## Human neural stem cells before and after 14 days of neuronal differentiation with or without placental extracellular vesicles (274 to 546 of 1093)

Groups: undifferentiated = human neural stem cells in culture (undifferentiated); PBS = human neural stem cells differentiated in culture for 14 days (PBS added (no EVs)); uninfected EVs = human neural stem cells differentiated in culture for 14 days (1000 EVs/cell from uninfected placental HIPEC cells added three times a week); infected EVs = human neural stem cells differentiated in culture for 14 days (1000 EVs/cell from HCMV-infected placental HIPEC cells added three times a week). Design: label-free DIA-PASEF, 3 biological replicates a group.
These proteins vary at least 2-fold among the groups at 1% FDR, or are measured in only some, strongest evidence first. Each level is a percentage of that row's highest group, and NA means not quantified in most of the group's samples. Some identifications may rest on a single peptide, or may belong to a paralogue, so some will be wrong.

Gene	Protein id	Name	undifferentiated	PBS	uninfected EVs	infected EVs
TOP2A	P11388	DNA topoisomerase 2-alpha	100	40	38	40
SNX30	Q5VWJ9	Sorting nexin-30	36	100	100	97
GNG7	O60262	Guanine nucleotide-binding protein G(I)/G(S)/G(O) subunit gamma-7	24	100	96	92
FLNB	O75369	Filamin-B	100	37	39	40
BCAT1	P54687	Branched-chain-amino-acid aminotransferase, cytosolic	100	40	43	42
PPP3CB	P16298	Serine/threonine-protein phosphatase 2B catalytic subunit beta isoform	37	100	92	93
MED7	O43513	Mediator of RNA polymerase II transcription subunit 7	27	85	100	87
PPP1R9B	Q96SB3	Neurabin-2	39	100	93	92
HSDL1	Q3SXM5	Inactive hydroxysteroid dehydrogenase-like protein 1	34	100	95	92
SV2A	Q7L0J3	Synaptic vesicle glycoprotein 2A	31	100	90	86
PHYHIPL	Q96FC7	Phytanoyl-CoA hydroxylase-interacting protein-like	40	99	100	99
PLPPR3	Q6T4P5	Phospholipid phosphatase-related protein type 3	19	100	86	86
PPP3R1	P63098	Calcineurin subunit B type 1	40	94	92	100
CHAF1B	Q13112	Chromatin assembly factor 1 subunit B	100	41	32	38
DDX47	Q9H0S4	Probable ATP-dependent RNA helicase DDX47	100	43	39	40
SIRT2	Q8IXJ6	NAD-dependent protein deacetylase sirtuin-2	37	100	92	94
ADGRL3	Q9HAR2	Adhesion G protein-coupled receptor L3	38	100	91	94
BAG3	O95817	BAG family molecular chaperone regulator 3	100	37	41	38
LYAR	Q9NX58	Cell growth-regulating nucleolar protein	100	36	33	39
DIP2B	Q9P265	Disco-interacting protein 2 homolog B	38	96	100	94
CELF3	Q5SZQ8	CUGBP Elav-like family member 3	34	98	100	100
FMN2	Q9NZ56	Formin-2	25	100	90	89
DTX3	Q8N9I9	Probable E3 ubiquitin-protein ligase DTX3	35	96	100	96
RPL31	P62899	Large ribosomal subunit protein eL31	100	28	26	32
ILK	Q13418	Scaffold protein ILK	100	41	42	40
MCM7	P33993	DNA replication licensing factor MCM7	100	38	40	40
PFKP	Q01813	ATP-dependent 6-phosphofructokinase, platelet type	100	39	41	38
PIP4K2B	P78356	Phosphatidylinositol 5-phosphate 4-kinase type-2 beta	42	98	100	93
MT-ND6	P03923	NADH-ubiquinone oxidoreductase chain 6	31	100	78	82
HK2	P52789	Hexokinase-2	100	41	40	40
SPATS2L	Q9NUQ6	SPATS2-like protein	100	35	36	37
KIF22	Q14807	Kinesin-like protein KIF22	100	40	41	37
WLS	Q5T9L3	Protein wntless homolog	100	31	33	31
NLGN1	Q8N2Q7	Neuroligin-1	23	100	91	84
PCDH7	O60245	Protocadherin-7	22	100	87	85
DPF1	Q92782	Zinc finger protein neuro-d4	40	100	92	96
PLP1	P60201	Myelin proteolipid protein	23	100	94	93
RRBP1	Q9P2E9	Ribosome-binding protein 1	100	40	40	42
CLIP3	Q96DZ5	CAP-Gly domain-containing linker protein 3	23	100	87	76
MCOLN1	Q9GZU1	Mucolipin-1	27	100	98	94
RTN4R	Q9BZR6	Reticulon-4 receptor	27	100	93	88
RPL22L1	Q6P5R6	Ribosomal protein eL22-like	100	NA	21	16
SQLE	Q14534	Squalene monooxygenase	100	41	39	41
TP53I11	O14683	Tumor protein p53-inducible protein 11	35	100	97	97
RPS19BP1	Q86WX3	Active regulator of SIRT1	100	32	33	32
SORBS2	O94875	Sorbin and SH3 domain-containing protein 2	100	40	39	37
RSL1D1	O76021	Ribosomal L1 domain-containing protein 1	100	30	29	36
CDC42EP1	Q00587	Cdc42 effector protein 1	100	44	30	38
TRIM46	Q7Z4K8	Tripartite motif-containing protein 46	37	100	93	100
LMO3	Q8TAP4	LIM domain only protein 3	27	100	88	98
FDFT1	P37268	Squalene synthase	100	42	40	41
CEP170	Q5SW79	Centrosomal protein of 170 kDa	40	100	91	94
COL5A2	P05997	Collagen alpha-2(V) chain	100	29	27	27
TK1	P04183	Thymidine kinase, cytosolic	100	32	38	35
SLC44A2	Q8IWA5	Choline transporter-like protein 2	38	98	88	100
ESYT1	Q9BSJ8	Extended synaptotagmin-1	100	40	41	39
SCAMP1	O15126	Secretory carrier-associated membrane protein 1	36	98	88	100
EBF3	Q9H4W6	Transcription factor COE3	41	100	95	98
NDRG4	Q9ULP0	Protein NDRG4	40	100	97	97
RRP7A	Q9Y3A4	Ribosomal RNA-processing protein 7 homolog A	100	39	38	34
CMAS	Q8NFW8	N-acylneuraminate cytidylyltransferase	41	94	92	100
ECE1	P42892	Endothelin-converting enzyme 1	100	36	35	41
VANGL2	Q9ULK5	Vang-like protein 2	41	100	99	98
POU2F2	P09086	POU domain, class 2, transcription factor 2	17	100	86	99
LIMS1	P48059	LIM and senescent cell antigen-like-containing domain protein 1	100	38	38	39
MCAM	P43121	Cell surface glycoprotein MUC18	43	100	98	95
FLNC	Q14315	Filamin-C	100	38	43	40
VAMP2	P63027	Vesicle-associated membrane protein 2	28	97	100	97
RAP2A	P10114	Ras-related protein Rap-2a	33	94	99	100
URM1	Q9BTM9	Ubiquitin-related modifier 1	100	37	40	33
SCARB2	Q14108	Lysosome membrane protein 2	42	98	93	100
SERPINI1	Q99574	Neuroserpin	27	100	86	84
LINGO1	Q96FE5	Leucine-rich repeat and immunoglobulin-like domain-containing nogo receptor-interacting protein 1	37	100	94	93
TRIM36	Q9NQ86	E3 ubiquitin-protein ligase TRIM36	40	100	96	94
TRIM56	Q9BRZ2	E3 ubiquitin-protein ligase TRIM56	100	31	18	32
PLCD1	P51178	1-phosphatidylinositol 4,5-bisphosphate phosphodiesterase delta-1	41	97	100	96
FN3K	Q9H479	Fructosamine-3-kinase	34	94	97	100
SLC1A3	P43003	Excitatory amino acid transporter 1	41	100	91	98
MTFR1L	Q9H019	Mitochondrial fission regulator 1-like	33	100	82	87
CNNM2	Q9H8M5	Metal transporter CNNM2	35	100	93	86
GABRB3	P28472	Gamma-aminobutyric acid receptor subunit beta-3	29	99	87	100
CERS2	Q96G23	Ceramide synthase 2	100	30	34	30
CDC123	O75794	Translation initiation factor eIF2 assembly protein	100	39	43	40
HINT3	Q9NQE9	Adenosine 5'-monophosphoramidase HINT3	40	100	98	93
MADD	Q8WXG6	MAP kinase-activating death domain protein	41	99	98	100
IMP3	Q9NV31	U3 small nucleolar ribonucleoprotein protein IMP3	100	37	40	38
SRPRA	P08240	Signal recognition particle receptor subunit alpha	100	48	43	45
RPLP1	P05386	Large ribosomal subunit protein P1	100	31	37	30
EHBP1	Q8NDI1	EH domain-binding protein 1	40	100	97	87
LIMA1	Q9UHB6	LIM domain and actin-binding protein 1	100	45	41	39
HRAS	P01112	GTPase HRas	41	100	91	90
DMXL2	Q8TDJ6	DmX-like protein 2	42	100	95	100
UHRF1	Q96T88	E3 ubiquitin-protein ligase UHRF1	100	40	37	39
PDE10A	Q9Y233	cAMP and cAMP-inhibited cGMP 3',5'-cyclic phosphodiesterase 10A	35	100	96	95
PLOD3	O60568	Multifunctional procollagen lysine hydroxylase and glycosyltransferase LH3	100	42	42	44
ASNS	P08243	Asparagine synthetase [glutamine-hydrolyzing]	100	46	47	42
ANXA6	P08133	Annexin A6	100	42	45	48
RPL27	P61353	Large ribosomal subunit protein eL27	100	33	32	35
NT5E	P21589	5'-nucleotidase	100	NA	NA	25
DHCR24	Q15392	Delta(24)-sterol reductase	100	43	41	44
ROBO1	Q9Y6N7	Roundabout homolog 1	33	100	85	86
KHDRBS3	O75525	KH domain-containing, RNA-binding, signal transduction-associated protein 3	100	47	44	50
SALL4	Q9UJQ4	Sal-like protein 4	100	32	34	35
NHSL2	Q5HYW2	NHS-like protein 2	100	24	25	31
CENPV	Q7Z7K6	Centromere protein V	100	44	42	37
NBEA	Q8NFP9	Neurobeachin	42	100	95	95
LARP4	Q71RC2	La-related protein 4	100	38	36	41
ANXA3	P12429	Annexin A3	100	35	NA	32
CLN6	Q9NWW5	Ceroid-lipofuscinosis neuronal protein 6	100	39	26	34
EPHA3	P29320	Ephrin type-A receptor 3	44	99	96	100
PPP2R5B	Q15173	Serine/threonine-protein phosphatase 2A 56 kDa regulatory subunit beta isoform	34	100	91	92
NOP2	P46087	28S rRNA (cytosine(4447)-C(5))-methyltransferase	100	37	35	40
HOXB9	P17482	Homeobox protein Hox-B9	100	40	38	40
GNAI2	P04899	Guanine nucleotide-binding protein G(i) subunit alpha-2	42	100	90	90
DST	Q03001	Dystonin	45	100	94	95
PI15	O43692	Peptidase inhibitor 15	100	19	14	20
CBARP	Q8N350	Voltage-dependent calcium channel beta subunit-associated regulatory protein	31	100	85	85
LANCL2	Q9NS86	LanC-like protein 2	44	100	99	94
LTV1	Q96GA3	Protein LTV1 homolog	100	40	36	36
FKBP10	Q96AY3	Peptidyl-prolyl cis-trans isomerase FKBP10	100	46	46	50
PARVA	Q9NVD7	Alpha-parvin	100	45	45	43
DCLK2	Q8N568	Serine/threonine-protein kinase DCLK2	42	100	91	92
METAP2	P50579	Methionine aminopeptidase 2	100	41	33	42
CCDC86	Q9H6F5	Coiled-coil domain-containing protein 86	100	11	26	NA
NOLC1	Q14978	Nucleolar and coiled-body phosphoprotein 1	100	46	48	43
MAPK8IP3	Q9UPT6	C-Jun-amino-terminal kinase-interacting protein 3	43	100	96	97
TMEM109	Q9BVC6	Voltage-gated monoatomic cation channel TMEM109	100	38	42	41
IFITM3	Q01628	Interferon-induced transmembrane protein 3	100	30	31	30
CLTB	P09497	Clathrin light chain B	43	100	93	86
SLC35E2B	P0CK96	Solute carrier family 35 member E2B	32	100	96	90
VAT1	Q99536	Synaptic vesicle membrane protein VAT-1 homolog	44	99	96	100
PAK1	Q13153	Serine/threonine-protein kinase PAK 1	42	97	100	98
MEGF9	Q9H1U4	Multiple epidermal growth factor-like domains protein 9	40	100	94	98
EBNA1BP2	Q99848	Probable rRNA-processing protein EBP2	100	32	28	35
ARL8A	Q96BM9	ADP-ribosylation factor-like protein 8A	38	97	99	100
EIF1	P41567	Eukaryotic translation initiation factor 1	100	NA	21	NA
GPC1	P35052	Glypican-1	36	100	77	82
NIFK	Q9BYG3	MKI67 FHA domain-interacting nucleolar phosphoprotein	100	42	38	41
MICAL3	Q7RTP6	[F-actin]-monooxygenase MICAL3	40	100	96	97
FBLIM1	Q8WUP2	Filamin-binding LIM protein 1	100	39	25	33
ADD1	P35611	Alpha-adducin	47	100	94	95
RPS17	P08708	Small ribosomal subunit protein eS17	100	43	44	45
ORC6	Q9Y5N6	Origin recognition complex subunit 6	100	39	41	41
EPHB3	P54753	Ephrin type-B receptor 3	42	100	93	91
CAMSAP3	Q9P1Y5	Calmodulin-regulated spectrin-associated protein 3	40	100	96	91
YWHAG	P61981	14-3-3 protein gamma	42	87	100	92
EIF4H	Q15056	Eukaryotic translation initiation factor 4H	100	38	37	37
GALNT7	Q86SF2	N-acetylgalactosaminyltransferase 7	100	44	44	42
PAFAH1B1	P43034	Platelet-activating factor acetylhydrolase IB subunit beta	45	99	100	93
CADM1	Q9BY67	Cell adhesion molecule 1	43	100	99	98
MARK3	P27448	MAP/microtubule affinity-regulating kinase 3	45	100	99	93
RPS21	P63220	Small ribosomal subunit protein eS21	100	41	38	40
MYBBP1A	Q9BQG0	Myb-binding protein 1A	100	44	42	44
DCAF13	Q9NV06	DDB1- and CUL4-associated factor 13	100	45	43	42
KPNA2	P52292	Importin subunit alpha-1	100	44	45	42
MCL1	Q07820	Induced myeloid leukemia cell differentiation protein Mcl-1	100	42	32	32
HMGA2	P52926	High mobility group protein HMGI-C	100	41	35	38
VPS26B	Q4G0F5	Vacuolar protein sorting-associated protein 26B	44	96	92	100
CKB	P12277	Creatine kinase B-type	42	91	100	100
LOXL2	Q9Y4K0	Lysyl oxidase homolog 2	100	17	25	36
COL2A1	P02458	Collagen alpha-1(II) chain	100	27	24	25
NCS1	P62166	Neuronal calcium sensor 1	45	100	93	97
SHMT2	P34897	Serine hydroxymethyltransferase, mitochondrial	100	48	46	46
FGFBP3	Q8TAT2	Fibroblast growth factor-binding protein 3	21	100	88	73
AMER2	Q8N7J2	APC membrane recruitment protein 2	28	100	97	90
CRTAP	O75718	Cartilage-associated protein	100	43	44	45
SRGAP3	O43295	SLIT-ROBO Rho GTPase-activating protein 3	49	100	94	96
SLC1A4	P43007	Neutral amino acid transporter A	40	100	89	95
COLGALT1	Q8NBJ5	Procollagen galactosyltransferase 1	100	45	45	47
TNS3	Q68CZ2	Tensin-3	100	38	31	49
RRP1	P56182	Ribosomal RNA processing protein 1 homolog A	100	53	51	45
BRIX1	Q8TDN6	Ribosome biogenesis protein BRX1 homolog	100	41	23	22
ZNF618	Q5T7W0	Zinc finger protein 618	45	97	100	98
UTP15	Q8TED0	U3 small nucleolar RNA-associated protein 15 homolog	100	41	38	39
VIM	P08670	Vimentin	100	43	44	44
ELOVL5	Q9NYP7	Very long chain fatty acid elongase 5	100	39	42	48
HAGH	Q16775	Hydroxyacylglutathione hydrolase, mitochondrial	43	100	92	97
UTP4	Q969X6	U3 small nucleolar RNA-associated protein 4 homolog	100	43	42	37
KIF21A	Q7Z4S6	Kinesin-like protein KIF21A	47	100	96	99
FYN	P06241	Tyrosine-protein kinase Fyn	40	100	92	92
PPP2R1B	P30154	Serine/threonine-protein phosphatase 2A 65 kDa regulatory subunit A beta isoform	100	48	42	45
STX7	O15400	Syntaxin-7	39	98	96	100
WDR36	Q8NI36	WD repeat-containing protein 36	100	46	47	48
TBC1D10B	Q4KMP7	TBC1 domain family member 10B	41	100	94	95
BYSL	Q13895	Bystin	100	52	47	47
RPS7	P62081	Small ribosomal subunit protein eS7	100	32	42	41
MVB12B	Q9H7P6	Multivesicular body subunit 12B	38	96	100	92
C2CD5	Q86YS7	C2 domain-containing protein 5	44	100	98	98
MCM5	P33992	DNA replication licensing factor MCM5	100	42	44	47
MAN2A1	Q16706	Alpha-mannosidase 2	100	28	28	28
MECP2	P51608	Methyl-CpG-binding protein 2	42	100	96	99
SNCA	P37840	Alpha-synuclein	40	82	100	80
CORO7	P57737	Coronin-7	47	100	99	100
GNAS	P63092	Guanine nucleotide-binding protein G(s) subunit alpha isoforms short	42	100	100	96
FBLN1	P23142	Fibulin-1	100	37	43	44
NEFM	P07197	Neurofilament medium polypeptide	35	100	86	92
TPPP3	Q9BW30	Tubulin polymerization-promoting protein family member 3	41	100	93	92
CD99L2	Q8TCZ2	CD99 antigen-like protein 2	37	99	100	98
RAB35	Q15286	Ras-related protein Rab-35	47	99	96	100
LGR4	Q9BXB1	Leucine-rich repeat-containing G-protein coupled receptor 4	30	100	76	90
POGLUT3	Q7Z4H8	Protein O-glucosyltransferase 3	100	49	49	44
PDE1C	Q14123	Dual specificity calcium/calmodulin-dependent 3',5'-cyclic nucleotide phosphodiesterase 1C	100	25	29	32
DPY30	Q9C005	Protein dpy-30 homolog	100	43	50	33
NRXN1	Q9ULB1	Neurexin-1	33	100	84	85
ITFG1	Q8TB96	T-cell immunomodulatory protein	40	90	93	100
DLG4	P78352	Disks large homolog 4	18	100	93	95
TOP3A	Q13472	DNA topoisomerase 3-alpha	100	26	53	48
FBN2	P35556	Fibrillin-2	100	40	38	42
DCTN5	Q9BTE1	Dynactin subunit 5	46	100	92	94
PRMT2	P55345	Protein arginine N-methyltransferase 2	34	95	97	100
ALDH18A1	P54886	Delta-1-pyrroline-5-carboxylate synthase	100	48	47	49
IMP4	Q96G21	U3 small nucleolar ribonucleoprotein protein IMP4	100	36	37	41
EVL	Q9UI08	Ena/VASP-like protein	43	100	100	95
ATP6V0D1	P61421	V-type proton ATPase subunit d 1	47	95	97	100
PDLIM1	O00151	PDZ and LIM domain protein 1	100	48	47	44
CERS5	Q8N5B7	Ceramide synthase 5	100	40	42	38
P4HA1	P13674	Prolyl 4-hydroxylase subunit alpha-1	100	44	49	50
RBPMS2	Q6ZRY4	RNA-binding protein with multiple splicing 2	100	32	NA	NA
YBX3	P16989	Y-box-binding protein 3	100	33	42	33
SQSTM1	Q13501	Sequestosome-1	100	46	43	38
NOC4L	Q9BVI4	Nucleolar complex protein 4 homolog	100	43	42	42
ALDOC	P09972	Fructose-bisphosphate aldolase C	41	100	95	92
ANXA5	P08758	Annexin A5	100	43	46	48
WDR7	Q9Y4E6	WD repeat-containing protein 7	42	97	96	100
FUCA1	P04066	Tissue alpha-L-fucosidase	34	95	91	100
GRSF1	Q12849	G-rich sequence factor 1	100	52	44	47
ARID3B	Q8IVW6	AT-rich interactive domain-containing protein 3B	100	45	46	44
PXDN	Q92626	Peroxidasin homolog	100	44	49	43
GPSM1	Q86YR5	G-protein-signaling modulator 1	48	100	96	93
GLUL	P15104	Glutamine synthetase	100	45	45	46
SLC4A8	Q2Y0W8	Electroneutral sodium bicarbonate exchanger 1	27	100	86	87
POLR1D	P0DPB6	DNA-directed RNA polymerases I and III subunit RPAC2	100	42	44	38
MGST3	O14880	Glutathione S-transferase 3, mitochondrial	33	100	93	90
IQSEC1	Q6DN90	IQ motif and SEC7 domain-containing protein 1	42	100	91	96
CMIP	Q8IY22	C-Maf-inducing protein	43	100	89	97
GSN	P06396	Gelsolin	100	40	45	41
DPYSL4	O14531	Dihydropyrimidinase-related protein 4	47	96	100	95
MCM4	P33991	DNA replication licensing factor MCM4	100	45	48	47
SLC2A1	P11166	Solute carrier family 2, facilitated glucose transporter member 1	100	40	36	39
PES1	O00541	Pescadillo homolog	100	44	45	48
GJA1	P17302	Gap junction alpha-1 protein	100	28	40	38
NSF	P46459	Vesicle-fusing ATPase	49	100	96	98
RPL7L1	Q6DKI1	Ribosomal protein uL30-like	100	46	45	48
ARVCF	O00192	Splicing regulator ARVCF	48	100	92	93
RRP15	Q9Y3B9	RRP15-like protein	100	44	44	36
UTP20	O75691	Small subunit processome component 20 homolog	100	48	46	43
PTGR2	Q8N8N7	Prostaglandin reductase 2	43	90	93	100
FKBP14	Q9NWM8	Peptidyl-prolyl cis-trans isomerase FKBP14	100	23	38	40
ARID3A	Q99856	AT-rich interactive domain-containing protein 3A	100	41	42	43
NOVA2	Q9UNW9	RNA-binding protein Nova-2	47	92	100	97
MRPL54	Q6P161	Large ribosomal subunit protein mL54	100	53	51	35
PBX3	P40426	Pre-B-cell leukemia transcription factor 3	43	89	100	99
UTP14A	Q9BVJ6	U3 small nucleolar RNA-associated protein 14 homolog A	100	49	47	45
NAP1L5	Q96NT1	Nucleosome assembly protein 1-like 5	37	100	83	88
BMPR2	Q13873	Bone morphogenetic protein receptor type-2	28	100	85	100
BAZ1A	Q9NRL2	Bromodomain adjacent to zinc finger domain protein 1A	100	41	41	42
DDX52	Q9Y2R4	Probable ATP-dependent RNA helicase DDX52	100	38	38	40
CMC2	Q9NRP2	COX assembly mitochondrial protein 2 homolog	100	45	35	40
UBE2T	Q9NPD8	Ubiquitin-conjugating enzyme E2 T	100	42	46	50
PRUNE1	Q86TP1	Exopolyphosphatase PRUNE1	40	100	97	98
MAST1	Q9Y2H9	Microtubule-associated serine/threonine-protein kinase 1	24	91	100	96
ZC3HAV1	Q7Z2W4	Zinc finger CCCH-type antiviral protein 1	100	37	38	42
SCAI	Q8N9R8	Protein SCAI	37	100	91	81
DIMT1	Q9UNQ2	Dimethyladenosine transferase	100	40	47	42
RAB39B	Q96DA2	Ras-related protein Rab-39B	44	97	100	100
RSU1	Q15404	Ras suppressor protein 1	100	47	49	46
ROGDI	Q9GZN7	Protein rogdi homolog	39	86	100	94
SKP2	Q13309	S-phase kinase-associated protein 2	100	40	41	41
DNAJC1	Q96KC8	DnaJ homolog subfamily C member 1	100	40	23	40
NQO1	P15559	NAD(P)H dehydrogenase [quinone] 1	100	14	43	26
ACSL4	O60488	Long-chain-fatty-acid--CoA ligase 4	49	96	92	100
SS18L1	O75177	Calcium-responsive transactivator	35	80	84	100
SMARCD2	Q92925	SWI/SNF-related matrix-associated actin-dependent regulator of chromatin subfamily D member 2	100	46	45	46